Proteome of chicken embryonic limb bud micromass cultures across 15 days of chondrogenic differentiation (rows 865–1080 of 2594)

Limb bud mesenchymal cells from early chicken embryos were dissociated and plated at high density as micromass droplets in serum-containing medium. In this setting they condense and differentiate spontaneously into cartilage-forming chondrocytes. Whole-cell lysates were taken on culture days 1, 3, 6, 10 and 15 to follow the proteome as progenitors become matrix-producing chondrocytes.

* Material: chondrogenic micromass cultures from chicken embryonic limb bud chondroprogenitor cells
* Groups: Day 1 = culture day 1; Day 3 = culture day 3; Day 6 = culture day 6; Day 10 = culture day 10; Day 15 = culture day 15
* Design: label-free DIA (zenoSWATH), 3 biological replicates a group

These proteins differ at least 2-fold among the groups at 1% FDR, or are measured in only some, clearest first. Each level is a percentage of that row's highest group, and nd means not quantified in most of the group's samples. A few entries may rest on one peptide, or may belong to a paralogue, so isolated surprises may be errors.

* RAB21, Ras-related protein Rab-21; Day 1 = 39, Day 3 = 57, Day 6 = 69, Day 10 = 87, Day 15 = 100
* EHMT1, Uncharacterized protein; Day 1 = 100, Day 3 = 73, Day 6 = 61, Day 10 = 29, Day 15 = 28
* MAOA, Amine oxidase; Day 1 = 28, Day 3 = 47, Day 6 = 100, Day 10 = 66, Day 15 = 73
* LOC107050955, SH3 domain-containing protein; Day 1 = 32, Day 3 = 38, Day 6 = 35, Day 10 = 76, Day 15 = 100
* IMMT, MICOS complex subunit MIC60; Day 1 = 100, Day 3 = 34, Day 6 = 38, Day 10 = 52, Day 15 = 71
* CCT3, T-complex protein 1 subunit gamma; Day 1 = 100, Day 3 = 63, Day 6 = 38, Day 10 = 52, Day 15 = 57
* SNX3, PX domain-containing protein; Day 1 = 39, Day 3 = 57, Day 6 = 43, Day 10 = 99, Day 15 = 100
* CWC15, Uncharacterized protein; Day 1 = 100, Day 3 = 43, Day 6 = 24, Day 10 = 40, Day 15 = 39
* PELO, Protein pelota homolog; Day 1 = 25, Day 3 = 44, Day 6 = 100, Day 10 = 60, Day 15 = 78
* LRRC59, Leucine-rich repeat-containing protein 59; Day 1 = 42, Day 3 = 46, Day 6 = 36, Day 10 = 91, Day 15 = 100
* AKAP8L, Uncharacterized protein; Day 1 = 100, Day 3 = 65, Day 6 = 38, Day 10 = 25, Day 15 = 31
* WASF2, Wiskott-Aldrich syndrome protein family member; Day 1 = 100, Day 3 = 29, Day 6 = nd, Day 10 = 50, Day 15 = 42
* CYP20A1, Uncharacterized protein; Day 1 = 100, Day 3 = 43, Day 6 = 34, Day 10 = 61, Day 15 = 68
* A0A3Q2U0J4, Uncharacterized protein; Day 1 = 100, Day 3 = 28, Day 6 = nd, Day 10 = 15, Day 15 = nd
* NPNT, Uncharacterized protein; Day 1 = 22, Day 3 = 36, Day 6 = 43, Day 10 = 100, Day 15 = 35
* DJ-1, Maillard deglycase; Day 1 = 37, Day 3 = 76, Day 6 = 100, Day 10 = 76, Day 15 = 79
* CTBS, Glyco_18 domain-containing protein; Day 1 = 23, Day 3 = 37, Day 6 = 66, Day 10 = 67, Day 15 = 100
* FAM210B, DUF1279 domain-containing protein; Day 1 = 24, Day 3 = 82, Day 6 = 100, Day 10 = 64, Day 15 = 68
* RPRD1A, Regulation of nuclear pre-mRNA domain-containing protein 1A; Day 1 = 100, Day 3 = 82, Day 6 = 51, Day 10 = 43, Day 15 = 33
* MKI67, FHA domain-containing protein; Day 1 = 100, Day 3 = 30, Day 6 = 17, Day 10 = 41, Day 15 = 51
* AKR1B1, Aldo_ket_red domain-containing protein; Day 1 = 33, Day 3 = 75, Day 6 = 86, Day 10 = 91, Day 15 = 100
* GATD3AL1, Putative glutamine amidotransferase like class 1 domain containing 3A-like1; Day 1 = 39, Day 3 = 66, Day 6 = 61, Day 10 = 85, Day 15 = 100
* KIF15, Kinesin motor domain-containing protein; Day 1 = 100, Day 3 = 68, Day 6 = 28, Day 10 = 22, Day 15 = 29
* BCAP31, Endoplasmic reticulum transmembrane protein; Day 1 = 62, Day 3 = 41, Day 6 = 33, Day 10 = 76, Day 15 = 100
* CHMP2B, Charged multivesicular body protein 2b; Day 1 = 100, Day 3 = nd, Day 6 = 19, Day 10 = 16, Day 15 = 23
* NDUFAF2, Uncharacterized protein; Day 1 = 100, Day 3 = 48, Day 6 = 21, Day 10 = 58, Day 15 = 49
* RCJMB04_4c7, GRAM domain-containing protein; Day 1 = 31, Day 3 = 28, Day 6 = 68, Day 10 = 100, Day 15 = 89
* HYI, AP_endonuc_2 domain-containing protein; Day 1 = 30, Day 3 = 84, Day 6 = 100, Day 10 = 82, Day 15 = 70
* GMPPB, NTP_transferase domain-containing protein; Day 1 = 39, Day 3 = 68, Day 6 = 91, Day 10 = 100, Day 15 = 85
* HS1BP3, PX domain-containing protein; Day 1 = 26, Day 3 = 28, Day 6 = 49, Day 10 = 92, Day 15 = 100
* CHERP, Uncharacterized protein; Day 1 = 100, Day 3 = 45, Day 6 = 27, Day 10 = 31, Day 15 = 29
* CHAF1B, Chromatin assembly factor 1 subunit B; Day 1 = 100, Day 3 = 69, Day 6 = 32, Day 10 = 24, Day 15 = 20
* HSPH1, Heat shock 110 kDa protein; Day 1 = 100, Day 3 = 40, Day 6 = 34, Day 10 = 55, Day 15 = 52
* MSI1, Uncharacterized protein; Day 1 = 100, Day 3 = 98, Day 6 = 54, Day 10 = 48, Day 15 = 30
* BCAS2, Pre-mRNA-splicing factor SPF27; Day 1 = 100, Day 3 = 31, Day 6 = 23, Day 10 = 25, Day 15 = 40
* NDUFA1, Complex I-MWFE; Day 1 = 100, Day 3 = 70, Day 6 = 25, Day 10 = 44, Day 15 = 50
* RDH10, NADP-retinol dehydrogenase; Day 1 = 100, Day 3 = 23, Day 6 = 24, Day 10 = 45, Day 15 = 57
* CD81, Tetraspanin; Day 1 = 31, Day 3 = 40, Day 6 = 94, Day 10 = 100, Day 15 = 100
* ILVBL, 2-hydroxyacyl-CoA lyase 2; Day 1 = 38, Day 3 = 63, Day 6 = 100, Day 10 = 81, Day 15 = 89
* A0A3Q2U5U9, Uncharacterized protein; Day 1 = 100, Day 3 = 56, Day 6 = 34, Day 10 = 54, Day 15 = 42
* VRK3, Protein kinase domain-containing protein; Day 1 = 100, Day 3 = 64, Day 6 = 54, Day 10 = nd, Day 15 = 20
* O93418, Fibroblast growth factor receptor FREK; Day 1 = 21, Day 3 = 44, Day 6 = 70, Day 10 = 60, Day 15 = 100
* IDUA, Uncharacterized protein; Day 1 = 24, Day 3 = 38, Day 6 = 74, Day 10 = 64, Day 15 = 100
* YEATS2, Uncharacterized protein; Day 1 = 100, Day 3 = 39, Day 6 = 34, Day 10 = 24, Day 15 = 15
* C30H19orf53, Uncharacterized protein; Day 1 = 100, Day 3 = 17, Day 6 = nd, Day 10 = nd, Day 15 = nd
* STT3A, Dolichyl-diphosphooligosaccharide--protein glycotransferase; Day 1 = 43, Day 3 = 63, Day 6 = 84, Day 10 = 100, Day 15 = 95
* RCJMB04_25m5, Large neutral amino acids transporter small subunit 1; Day 1 = 32, Day 3 = 48, Day 6 = 87, Day 10 = 66, Day 15 = 100
* NOP58, Nop domain-containing protein; Day 1 = 100, Day 3 = 40, Day 6 = 40, Day 10 = 35, Day 15 = 43
* CAPRIN1, Cytoplasmic activation-proliferation-associated protein 1; Day 1 = 100, Day 3 = 74, Day 6 = 39, Day 10 = 47, Day 15 = 47
* FUCA1, Alpha-L-fucosidase; Day 1 = 33, Day 3 = 48, Day 6 = 92, Day 10 = 82, Day 15 = 100
* EPHX2, AB hydrolase-1 domain-containing protein; Day 1 = 38, Day 3 = 69, Day 6 = 77, Day 10 = 100, Day 15 = 86
* SQLE, Squalene monooxygenase; Day 1 = 96, Day 3 = 100, Day 6 = 49, Day 10 = 59, Day 15 = 37
* TIMM50, Mitochondrial import inner membrane translocase subunit TIM50; Day 1 = 100, Day 3 = 82, Day 6 = 67, Day 10 = 46, Day 15 = 38
* ADGRG2, Uncharacterized protein; Day 1 = nd, Day 3 = 72, Day 6 = 100, Day 10 = 23, Day 15 = nd
* FSTL1, Uncharacterized protein; Day 1 = 100, Day 3 = 67, Day 6 = 90, Day 10 = 53, Day 15 = 32
* ADPGK, Uncharacterized protein; Day 1 = 38, Day 3 = 56, Day 6 = 91, Day 10 = 100, Day 15 = 95
* BCAR3, Fcf2 domain-containing protein; Day 1 = 100, Day 3 = 30, Day 6 = 16, Day 10 = 30, Day 15 = 28
* MARCKSL1, Uncharacterized protein; Day 1 = 100, Day 3 = 32, Day 6 = 46, Day 10 = 20, Day 15 = 21
* IGBP1, Uncharacterized protein; Day 1 = 100, Day 3 = 17, Day 6 = 11, Day 10 = 25, Day 15 = 36
* tcp-1, T-complex protein 1 subunit delta; Day 1 = 100, Day 3 = 44, Day 6 = 37, Day 10 = 46, Day 15 = 51
* KRT18, IF rod domain-containing protein; Day 1 = 100, Day 3 = 36, Day 6 = 23, Day 10 = 40, Day 15 = 20
* USE1, USE1-like protein; Day 1 = 100, Day 3 = 45, Day 6 = 19, Day 10 = 39, Day 15 = 36
* CAND2, TIP120 domain-containing protein; Day 1 = 33, Day 3 = 61, Day 6 = 80, Day 10 = 80, Day 15 = 100
* MAP1B, Uncharacterized protein; Day 1 = 100, Day 3 = 42, Day 6 = 34, Day 10 = 27, Day 15 = 21
* TUBA3E, Tubulin alpha chain; Day 1 = 100, Day 3 = 43, Day 6 = 39, Day 10 = 35, Day 15 = 30
* SLC25A20, Uncharacterized protein; Day 1 = 40, Day 3 = 62, Day 6 = 80, Day 10 = 93, Day 15 = 100
* HK1, Hexokinase; Day 1 = 36, Day 3 = 58, Day 6 = 69, Day 10 = 73, Day 15 = 100
* RRM2, Uncharacterized protein; Day 1 = 100, Day 3 = 87, Day 6 = 44, Day 10 = 21, Day 15 = 29
* ZMYM4, Uncharacterized protein; Day 1 = 100, Day 3 = 82, Day 6 = 62, Day 10 = 29, Day 15 = nd
* EMILIN3, EMI domain-containing protein; Day 1 = 100, Day 3 = 24, Day 6 = nd, Day 10 = nd, Day 15 = nd
* TPM3, Uncharacterized protein; Day 1 = 40, Day 3 = 47, Day 6 = 53, Day 10 = 66, Day 15 = 100
* FLNB, Uncharacterized protein; Day 1 = 39, Day 3 = 78, Day 6 = 70, Day 10 = 84, Day 15 = 100
* CYTB, Cytochrome b; Day 1 = 28, Day 3 = 76, Day 6 = 94, Day 10 = 100, Day 15 = 78
* COL15A1, LAM_G_DOMAIN domain-containing protein; Day 1 = 29, Day 3 = 91, Day 6 = 68, Day 10 = 100, Day 15 = 90
* ATP1B1, Sodium/potassium-transporting ATPase subunit beta; Day 1 = 100, Day 3 = 77, Day 6 = 59, Day 10 = 61, Day 15 = 24
* SMAD1, Mothers against decapentaplegic homolog; Day 1 = 100, Day 3 = 65, Day 6 = 35, Day 10 = 36, Day 15 = 31
* UCH-L1, Ubiquitin carboxyl-terminal hydrolase; Day 1 = 33, Day 3 = 75, Day 6 = 100, Day 10 = 50, Day 15 = 40
* SRPX2, Sushi repeat-containing protein SRPX2; Day 1 = 15, Day 3 = 28, Day 6 = 36, Day 10 = 100, Day 15 = 36
* WDHD1, Uncharacterized protein; Day 1 = 100, Day 3 = 71, Day 6 = 29, Day 10 = 27, Day 15 = nd
* PGP, Glycerol-3-phosphate phosphatase; Day 1 = 30, Day 3 = 54, Day 6 = 72, Day 10 = 79, Day 15 = 100
* LPP, Lipoma-preferred partner homolog; Day 1 = 35, Day 3 = 44, Day 6 = 77, Day 10 = 58, Day 15 = 100
* PTGR2, 15-oxoprostaglandin 13-reductase; Day 1 = 38, Day 3 = 79, Day 6 = 100, Day 10 = 80, Day 15 = 73
* SERF2, 4F5 domain-containing protein; Day 1 = 100, Day 3 = 84, Day 6 = 29, Day 10 = 45, Day 15 = 48
* PRDX6, Peroxiredoxin-6; Day 1 = 43, Day 3 = 38, Day 6 = 56, Day 10 = 55, Day 15 = 100
* A0A3Q2TRP3, Uncharacterized protein; Day 1 = 100, Day 3 = 41, Day 6 = 30, Day 10 = 42, Day 15 = 28
* BCAP29, Endoplasmic reticulum transmembrane protein; Day 1 = 38, Day 3 = 38, Day 6 = 55, Day 10 = 74, Day 15 = 100
* HSPG2, Uncharacterized protein; Day 1 = 100, Day 3 = 16, Day 6 = 41, Day 10 = 42, Day 15 = 68
* ACP2, Uncharacterized protein; Day 1 = 23, Day 3 = 25, Day 6 = 63, Day 10 = 73, Day 15 = 100
* RCJMB04_27m5, Deacetylase sirtuin-type domain-containing protein; Day 1 = 100, Day 3 = 27, Day 6 = 48, Day 10 = 23, Day 15 = nd
* NT5DC2, Uncharacterized protein; Day 1 = 100, Day 3 = 99, Day 6 = 88, Day 10 = 52, Day 15 = 41
* THSD4, PLAC domain-containing protein; Day 1 = nd, Day 3 = 31, Day 6 = 43, Day 10 = 100, Day 15 = 47
* PITX1, Homeobox protein; Day 1 = 100, Day 3 = nd, Day 6 = nd, Day 10 = 11, Day 15 = nd
* CIAPIN1, Anamorsin; Day 1 = 100, Day 3 = 29, Day 6 = 35, Day 10 = 32, Day 15 = 30
* NTMT1, Uncharacterized protein; Day 1 = 100, Day 3 = 51, Day 6 = 25, Day 10 = 40, Day 15 = 44
* NHP2, Ribonucloprotein; Day 1 = 100, Day 3 = 48, Day 6 = 49, Day 10 = 39, Day 15 = 44
* TMEM167A, Protein kish-A; Day 1 = 34, Day 3 = 52, Day 6 = 72, Day 10 = 92, Day 15 = 100
* RSF1, PHD-type domain-containing protein; Day 1 = 100, Day 3 = 47, Day 6 = 48, Day 10 = 31, Day 15 = 27
* RIDA, 2-iminobutanoate/2-iminopropanoate deaminase; Day 1 = 79, Day 3 = 100, Day 6 = 94, Day 10 = 54, Day 15 = 29
* BLOC1S5, Biogenesis of lysosome-related organelles complex 1 subunit 5; Day 1 = 40, Day 3 = 52, Day 6 = 60, Day 10 = 78, Day 15 = 100
* ROBO1, Uncharacterized protein; Day 1 = 85, Day 3 = 100, Day 6 = 46, Day 10 = 31, Day 15 = nd
* HAT1, Histone acetyltransferase type B catalytic subunit; Day 1 = 100, Day 3 = 76, Day 6 = 38, Day 10 = 38, Day 15 = 30
* KRR1, KRR1 small subunit processome component; Day 1 = 100, Day 3 = 66, Day 6 = 36, Day 10 = 51, Day 15 = 60
* GTPBP1, GTP-binding protein 1; Day 1 = 92, Day 3 = 100, Day 6 = 55, Day 10 = 44, Day 15 = 27
* LOC100859276, RNA binding motif protein 4B; Day 1 = 100, Day 3 = 51, Day 6 = 45, Day 10 = 46, Day 15 = 39
* NDUFS4, NADH dehydrogenase [ubiquinone] iron-sulfur protein 4, mitochondrial; Day 1 = 100, Day 3 = 51, Day 6 = 27, Day 10 = 39, Day 15 = 37
* GOSR1, Golgi SNAP receptor complex member 1; Day 1 = 76, Day 3 = 44, Day 6 = 35, Day 10 = 90, Day 15 = 100
* CRAT, Carn_acyltransf domain-containing protein; Day 1 = 31, Day 3 = 60, Day 6 = 91, Day 10 = 100, Day 15 = 96
* GPX7, Glutathione peroxidase; Day 1 = 45, Day 3 = 41, Day 6 = 82, Day 10 = 88, Day 15 = 100
* PLK1, Serine/threonine-protein kinase PLK; Day 1 = 100, Day 3 = 50, Day 6 = 17, Day 10 = nd, Day 15 = nd
* PAM, Uncharacterized protein; Day 1 = 34, Day 3 = 95, Day 6 = 66, Day 10 = 100, Day 15 = 96
* TES, Testin; Day 1 = 100, Day 3 = 73, Day 6 = 47, Day 10 = 33, Day 15 = 45
* CCDC90B, Uncharacterized protein; Day 1 = 100, Day 3 = nd, Day 6 = nd, Day 10 = nd, Day 15 = 19
* SYNE3, KASH domain-containing protein; Day 1 = 39, Day 3 = 50, Day 6 = 68, Day 10 = 79, Day 15 = 100
* LRWD1, WD_REPEATS_REGION domain-containing protein; Day 1 = 91, Day 3 = 100, Day 6 = 74, Day 10 = 56, Day 15 = 39
* ATF2, Uncharacterized protein; Day 1 = 100, Day 3 = 76, Day 6 = 24, Day 10 = 49, Day 15 = 33
* ATP5PB, ATP synthase subunit b; Day 1 = 100, Day 3 = 55, Day 6 = 31, Day 10 = 79, Day 15 = 90
* CASK, Uncharacterized protein; Day 1 = 38, Day 3 = 54, Day 6 = 100, Day 10 = 91, Day 15 = 88
* INTS2, Integrator complex subunit 2; Day 1 = 100, Day 3 = 73, Day 6 = 60, Day 10 = 43, Day 15 = 30
* RCJMB04_9c6, Replication factor C subunit 1; Day 1 = 100, Day 3 = 27, Day 6 = 47, Day 10 = 14, Day 15 = 33
* GOLGA2, GOLGA2L5 domain-containing protein; Day 1 = 100, Day 3 = 28, Day 6 = 36, Day 10 = 76, Day 15 = 63
* CTNNA2, Alpha N-catenin; Day 1 = 100, Day 3 = 89, Day 6 = 44, Day 10 = 29, Day 15 = 26
* pfk, ATP-dependent 6-phosphofructokinase; Day 1 = 40, Day 3 = 71, Day 6 = 80, Day 10 = 100, Day 15 = 94
* ARID2, Uncharacterized protein; Day 1 = 100, Day 3 = 61, Day 6 = 47, Day 10 = 31, Day 15 = 33
* GIT1, ANK_REP_REGION domain-containing protein; Day 1 = 100, Day 3 = 44, Day 6 = 59, Day 10 = 29, Day 15 = 22
* CHTOP, FoP_duplication domain-containing protein; Day 1 = 100, Day 3 = 49, Day 6 = 36, Day 10 = 48, Day 15 = 39
* COPA, Coatomer subunit alpha; Day 1 = 44, Day 3 = 80, Day 6 = 99, Day 10 = 100, Day 15 = 98
* PRDM16, Uncharacterized protein; Day 1 = 100, Day 3 = 62, Day 6 = 31, Day 10 = nd, Day 15 = nd
* ADCY1, Adenylate cyclase type 1; Day 1 = 27, Day 3 = 30, Day 6 = 60, Day 10 = 100, Day 15 = 67
* TGFBI, Transforming growth factor-beta-induced protein ig-h3; Day 1 = 100, Day 3 = 36, Day 6 = 47, Day 10 = 66, Day 15 = 31
* LOC100857280, PKS_ER domain-containing protein; Day 1 = nd, Day 3 = 23, Day 6 = 50, Day 10 = 100, Day 15 = 27
* TM9SF3, Transmembrane 9 superfamily member; Day 1 = 37, Day 3 = 57, Day 6 = 81, Day 10 = 100, Day 15 = 94
* ETNK1, Uncharacterized protein; Day 1 = 100, Day 3 = 56, Day 6 = 13, Day 10 = nd, Day 15 = nd
* RPS19BP1, 40S ribosomal protein S19-binding protein 1; Day 1 = 100, Day 3 = 26, Day 6 = nd, Day 10 = 25, Day 15 = nd
* THYN1, Thymocyte nuclear protein 1; Day 1 = 34, Day 3 = 55, Day 6 = 73, Day 10 = 82, Day 15 = 100
* RPS20, 40S ribosomal protein S20; Day 1 = 100, Day 3 = 93, Day 6 = 39, Day 10 = 85, Day 15 = 70
* LOC107051217, Gp_dh_C domain-containing protein; Day 1 = 100, Day 3 = 36, Day 6 = 30, Day 10 = 72, Day 15 = 70
* DEC205, Lymphocyte antigen 75; Day 1 = 21, Day 3 = 40, Day 6 = 100, Day 10 = 68, Day 15 = 52
* BDH1A, Uncharacterized protein; Day 1 = 100, Day 3 = 62, Day 6 = 45, Day 10 = 81, Day 15 = 39
* KIFC1, Kinesin-like protein; Day 1 = 100, Day 3 = 28, Day 6 = 18, Day 10 = nd, Day 15 = nd
* MRPL58, RF_PROK_I domain-containing protein; Day 1 = 100, Day 3 = 97, Day 6 = 36, Day 10 = 83, Day 15 = 76
* DYNLT3, Uncharacterized protein; Day 1 = nd, Day 3 = 23, Day 6 = 54, Day 10 = 100, Day 15 = 74
* PAPOLB, Poly(A) polymerase; Day 1 = 100, Day 3 = 78, Day 6 = 58, Day 10 = 51, Day 15 = 35
* RCJMB04_19g16, L-type lectin-like domain-containing protein; Day 1 = 53, Day 3 = 36, Day 6 = 66, Day 10 = 75, Day 15 = 100
* MZT2B, Uncharacterized protein; Day 1 = 100, Day 3 = 26, Day 6 = nd, Day 10 = 19, Day 15 = nd
* A0A3Q2U578, Histone H3; Day 1 = 98, Day 3 = 100, Day 6 = 31, Day 10 = 33, Day 15 = 17
* UQCRQ, Complex III subunit 8; Day 1 = 100, Day 3 = 35, Day 6 = 36, Day 10 = 44, Day 15 = 32
* NSDHL, 3Beta_HSD domain-containing protein; Day 1 = 78, Day 3 = 100, Day 6 = 62, Day 10 = 41, Day 15 = 44
* PKLR, Pyruvate kinase; Day 1 = 53, Day 3 = 40, Day 6 = 62, Day 10 = 63, Day 15 = 100
* PRRC2C, BAT2_N domain-containing protein; Day 1 = 100, Day 3 = 34, Day 6 = 27, Day 10 = 43, Day 15 = 48
* IDS, Sulfatase domain-containing protein; Day 1 = 20, Day 3 = 47, Day 6 = 72, Day 10 = 61, Day 15 = 100
* LOC107049991, EH domain containing 2; Day 1 = 41, Day 3 = 30, Day 6 = 54, Day 10 = 92, Day 15 = 100
* A0A3Q2U164, Uncharacterized protein; Day 1 = 100, Day 3 = 15, Day 6 = nd, Day 10 = 16, Day 15 = nd
* STIP1, Uncharacterized protein; Day 1 = 100, Day 3 = 51, Day 6 = 35, Day 10 = 56, Day 15 = 64
* RFC5, AAA domain-containing protein; Day 1 = 100, Day 3 = 76, Day 6 = 53, Day 10 = 35, Day 15 = 32
* TEX10, Testis-expressed protein 10 homolog; Day 1 = 98, Day 3 = 100, Day 6 = 90, Day 10 = 51, Day 15 = 38
* NRDE2, Uncharacterized protein; Day 1 = 18, Day 3 = 28, Day 6 = nd, Day 10 = 100, Day 15 = nd
* LOC107050018, Ribonuclease; Day 1 = 100, Day 3 = 22, Day 6 = 15, Day 10 = nd, Day 15 = 14
* ROCK2, Rho-associated protein kinase 2; Day 1 = 32, Day 3 = 48, Day 6 = 66, Day 10 = 79, Day 15 = 100
* RBM10, Uncharacterized protein; Day 1 = 100, Day 3 = 35, Day 6 = 34, Day 10 = 46, Day 15 = 32
* GBE1, 1,4-alpha-glucan branching enzyme; Day 1 = 34, Day 3 = 52, Day 6 = 60, Day 10 = 76, Day 15 = 100
* LOXL3, Lysyl oxidase homolog; Day 1 = 23, Day 3 = 40, Day 6 = 57, Day 10 = 100, Day 15 = 82
* CA8, Alpha-carbonic anhydrase domain-containing protein; Day 1 = 51, Day 3 = 100, Day 6 = 80, Day 10 = 58, Day 15 = 29
* RPS14, Uncharacterized protein; Day 1 = 100, Day 3 = 78, Day 6 = 34, Day 10 = 60, Day 15 = 52
* RPL13, 60S ribosomal protein L13; Day 1 = 100, Day 3 = 77, Day 6 = 29, Day 10 = 64, Day 15 = 59
* RRP7A, RRP7 domain-containing protein; Day 1 = 100, Day 3 = 48, Day 6 = 38, Day 10 = 28, Day 15 = 43
* ENO1, 2-phospho-D-glycerate hydro-lyase; Day 1 = 40, Day 3 = 86, Day 6 = 82, Day 10 = 100, Day 15 = 100
* UXS1, UDP-glucuronate decarboxylase 1; Day 1 = 37, Day 3 = 30, Day 6 = 24, Day 10 = 100, Day 15 = 90
* CSE1L, Chromosome segregation 1-like protein; Day 1 = 100, Day 3 = 45, Day 6 = 39, Day 10 = 37, Day 15 = 37
* MYEF2, Uncharacterized protein; Day 1 = 100, Day 3 = 58, Day 6 = 52, Day 10 = 48, Day 15 = 38
* PACSIN2, Protein kinase C and casein kinase substrate in neurons protein 2; Day 1 = 46, Day 3 = 41, Day 6 = 45, Day 10 = 89, Day 15 = 100
* ALDH6, Aldehyde dehydrogenase; Day 1 = 34, Day 3 = 89, Day 6 = 100, Day 10 = 32, Day 15 = 41
* CTSH, Uncharacterized protein; Day 1 = 32, Day 3 = 65, Day 6 = 86, Day 10 = 77, Day 15 = 100
* HELLS, Uncharacterized protein; Day 1 = 100, Day 3 = 45, Day 6 = 16, Day 10 = nd, Day 15 = nd
* SEC24D, Uncharacterized protein; Day 1 = 35, Day 3 = 60, Day 6 = 100, Day 10 = 82, Day 15 = 70
* NOVA1, Uncharacterized protein; Day 1 = 100, Day 3 = 95, Day 6 = 68, Day 10 = 35, Day 15 = 37
* SEC13, GATOR complex protein SEC13; Day 1 = 40, Day 3 = 77, Day 6 = 100, Day 10 = 95, Day 15 = 98
* AFAP1, Actin filament-associated protein 1; Day 1 = 49, Day 3 = 35, Day 6 = 31, Day 10 = 73, Day 15 = 100
* FAHD1, FAA_hydrolase domain-containing protein; Day 1 = 36, Day 3 = 67, Day 6 = 80, Day 10 = 75, Day 15 = 100
* PROSC, Pyridoxal phosphate homeostasis protein; Day 1 = 35, Day 3 = 61, Day 6 = 80, Day 10 = 81, Day 15 = 100
* EHBP1, Uncharacterized protein; Day 1 = 30, Day 3 = 91, Day 6 = 100, Day 10 = 57, Day 15 = 59
* ARF1, Uncharacterized protein; Day 1 = 43, Day 3 = 79, Day 6 = 100, Day 10 = 95, Day 15 = 93
* NADB-LER5, NADB-LER5; Day 1 = 38, Day 3 = 54, Day 6 = 77, Day 10 = 97, Day 15 = 100
* ITGA3, Integrin_alpha2 domain-containing protein; Day 1 = 22, Day 3 = 17, Day 6 = 32, Day 10 = 35, Day 15 = 100
* A0A3Q2TV15, Reverse transcriptase domain-containing protein; Day 1 = 23, Day 3 = 61, Day 6 = 70, Day 10 = 75, Day 15 = 100
* TANC2, Uncharacterized protein; Day 1 = 100, Day 3 = 40, Day 6 = 18, Day 10 = 40, Day 15 = nd
* RPS27, 40S ribosomal protein S27; Day 1 = 100, Day 3 = 85, Day 6 = 40, Day 10 = 68, Day 15 = 58
* MRPS31, 28S ribosomal protein S31, mitochondrial; Day 1 = 100, Day 3 = 23, Day 6 = 27, Day 10 = 35, Day 15 = 24
* RBM6, G-patch domain-containing protein; Day 1 = 100, Day 3 = 54, Day 6 = 42, Day 10 = 38, Day 15 = 32
* RNPEP, Leuk-A4-hydro_C domain-containing protein; Day 1 = 41, Day 3 = 73, Day 6 = 93, Day 10 = 100, Day 15 = 82
* PDCD4, Programmed cell death protein 4; Day 1 = 100, Day 3 = 99, Day 6 = 41, Day 10 = 38, Day 15 = 36
* RRP12, RRP12-like protein; Day 1 = 100, Day 3 = 75, Day 6 = 41, Day 10 = 40, Day 15 = 36
* HMGN2, Nonhistone chromosomal protein HMG-17; Day 1 = 100, Day 3 = 54, Day 6 = 55, Day 10 = 31, Day 15 = 23
* ASMTL, Uncharacterized protein; Day 1 = 100, Day 3 = 53, Day 6 = 38, Day 10 = 16, Day 15 = 38
* RPL23A, Ribosomal_L23eN domain-containing protein; Day 1 = 100, Day 3 = 62, Day 6 = 43, Day 10 = 46, Day 15 = 35
* MAP4, Microtubule-associated protein; Day 1 = 100, Day 3 = 61, Day 6 = 35, Day 10 = 50, Day 15 = 65
* SFSWAP, Uncharacterized protein; Day 1 = 100, Day 3 = 51, Day 6 = 14, Day 10 = 46, Day 15 = 53
* TOMM20, Uncharacterized protein; Day 1 = 97, Day 3 = 86, Day 6 = 35, Day 10 = 87, Day 15 = 100
* FAH, Fumarylacetoacetase; Day 1 = nd, Day 3 = 16, Day 6 = 65, Day 10 = 43, Day 15 = 100
* CYTL1, Uncharacterized protein; Day 1 = 51, Day 3 = 64, Day 6 = 65, Day 10 = 100, Day 15 = 23
* RCJMB04_16b11, Solute carrier family 35 member A3; Day 1 = 23, Day 3 = 26, Day 6 = 51, Day 10 = 100, Day 15 = 68
* PTPN2, Uncharacterized protein; Day 1 = 39, Day 3 = 42, Day 6 = 54, Day 10 = 68, Day 15 = 100
* EML1, Uncharacterized protein; Day 1 = 26, Day 3 = 72, Day 6 = 100, Day 10 = 69, Day 15 = 77
* FSBP, Myb_DNA-bind_5 domain-containing protein; Day 1 = 35, Day 3 = 41, Day 6 = 36, Day 10 = 89, Day 15 = 100
* SRSF5, Uncharacterized protein; Day 1 = 100, Day 3 = 34, Day 6 = nd, Day 10 = 38, Day 15 = 26
* PRRX2, Paired mesoderm homeobox protein 2; Day 1 = 100, Day 3 = 85, Day 6 = 27, Day 10 = 47, Day 15 = 34
* TOMM40L, Uncharacterized protein; Day 1 = 37, Day 3 = 64, Day 6 = 100, Day 10 = 89, Day 15 = 96
* CBLL1, RING-type E3 ubiquitin transferase; Day 1 = 28, Day 3 = 74, Day 6 = 70, Day 10 = nd, Day 15 = 100
* VPS26A, Uncharacterized protein; Day 1 = 39, Day 3 = 61, Day 6 = 67, Day 10 = 78, Day 15 = 100
* GRIPAP1, Uncharacterized protein; Day 1 = 100, Day 3 = 31, Day 6 = 17, Day 10 = 61, Day 15 = 70
* SASH1, Uncharacterized protein; Day 1 = 21, Day 3 = 57, Day 6 = 64, Day 10 = 60, Day 15 = 100
* TNFAIP8L1, Uncharacterized protein; Day 1 = 100, Day 3 = 48, Day 6 = 30, Day 10 = 40, Day 15 = nd
* TUBB2A, Tubulin beta chain; Day 1 = 100, Day 3 = 61, Day 6 = 56, Day 10 = 45, Day 15 = 33
* LIMD2, LIM zinc-binding domain-containing protein; Day 1 = 100, Day 3 = 80, Day 6 = 68, Day 10 = 24, Day 15 = nd
* SIGMAR1, Sigma 1-type opioid receptor; Day 1 = 36, Day 3 = 62, Day 6 = 75, Day 10 = 87, Day 15 = 100
* NDUFB4, Complex I-B15; Day 1 = 100, Day 3 = 22, Day 6 = 20, Day 10 = 20, Day 15 = nd
* GTF2F2, General transcription factor IIF subunit 2; Day 1 = 100, Day 3 = 53, Day 6 = 32, Day 10 = 43, Day 15 = 46